Metabolites in the buffer around isolated mouse skeletal muscle mitochondria given palmitate or palmitoyl carnitine

Mitochondria isolated from the skeletal muscle of adult male mice were incubated with palmitic acid at two concentrations or with palmitoyl carnitine. The surrounding buffer was separated by centrifugation at the start and after 20 minutes, and its small molecules were measured by gas chromatography–mass spectrometry. Free palmitate has to be activated to palmitoyl-CoA and converted by carnitine palmitoyltransferase 1 before it can enter mitochondria. Palmitoyl carnitine bypasses these steps and is imported directly for beta-oxidation.

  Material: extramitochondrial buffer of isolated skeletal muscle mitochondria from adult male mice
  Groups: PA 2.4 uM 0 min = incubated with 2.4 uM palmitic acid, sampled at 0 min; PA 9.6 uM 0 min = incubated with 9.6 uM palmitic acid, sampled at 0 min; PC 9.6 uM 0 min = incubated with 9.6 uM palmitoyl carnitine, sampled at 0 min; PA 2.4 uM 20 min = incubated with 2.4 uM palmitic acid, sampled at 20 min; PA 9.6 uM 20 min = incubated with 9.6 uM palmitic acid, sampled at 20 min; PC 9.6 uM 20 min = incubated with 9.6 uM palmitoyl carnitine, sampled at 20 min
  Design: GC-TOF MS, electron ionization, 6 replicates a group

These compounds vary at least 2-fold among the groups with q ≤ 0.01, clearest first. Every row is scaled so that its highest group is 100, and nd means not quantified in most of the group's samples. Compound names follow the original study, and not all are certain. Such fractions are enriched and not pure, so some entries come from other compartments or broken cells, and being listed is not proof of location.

  Malic acid [PA 2.4 uM 0 min = 24, PA 9.6 uM 0 min = 71, PC 9.6 uM 0 min = 100, PA 2.4 uM 20 min = 3, PA 9.6 uM 20 min = 15, PC 9.6 uM 20 min = 25]
  Palmitic acid [PA 2.4 uM 0 min = 28, PA 9.6 uM 0 min = 74, PC 9.6 uM 0 min = 100, PA 2.4 uM 20 min = 19, PA 9.6 uM 20 min = 27, PC 9.6 uM 20 min = 24]
  Oxalic acid [PA 2.4 uM 0 min = 73, PA 9.6 uM 0 min = 14, PC 9.6 uM 0 min = 16, PA 2.4 uM 20 min = 100, PA 9.6 uM 20 min = 20, PC 9.6 uM 20 min = 15]
  Creatinine [PA 2.4 uM 0 min = 24, PA 9.6 uM 0 min = 35, PC 9.6 uM 0 min = 26, PA 2.4 uM 20 min = 42, PA 9.6 uM 20 min = 100, PC 9.6 uM 20 min = 60]
  Fumaric acid [PA 2.4 uM 0 min = 26, PA 9.6 uM 0 min = 54, PC 9.6 uM 0 min = 100, PA 2.4 uM 20 min = 21, PA 9.6 uM 20 min = 36, PC 9.6 uM 20 min = 34]
  3-Hydroxybutyric acid [PA 2.4 uM 0 min = 31, PA 9.6 uM 0 min = 39, PC 9.6 uM 0 min = 60, PA 2.4 uM 20 min = 35, PA 9.6 uM 20 min = 63, PC 9.6 uM 20 min = 100]
  Myristic acid [PA 2.4 uM 0 min = 53, PA 9.6 uM 0 min = 54, PC 9.6 uM 0 min = 69, PA 2.4 uM 20 min = 43, PA 9.6 uM 20 min = 55, PC 9.6 uM 20 min = 100]

Palmitic acid rises with the palmitate dose, is highest with palmitoyl carnitine at the start, and is lower after 20 minutes in every group. Malic and fumaric acids peak with palmitoyl carnitine at the start, and 3-hydroxybutyric acid, a ketone body made from beta-oxidation products, is highest after 20 minutes with palmitoyl carnitine. The groups already differ at time zero, so some differences may reflect the additions themselves, and variation between replicates is high.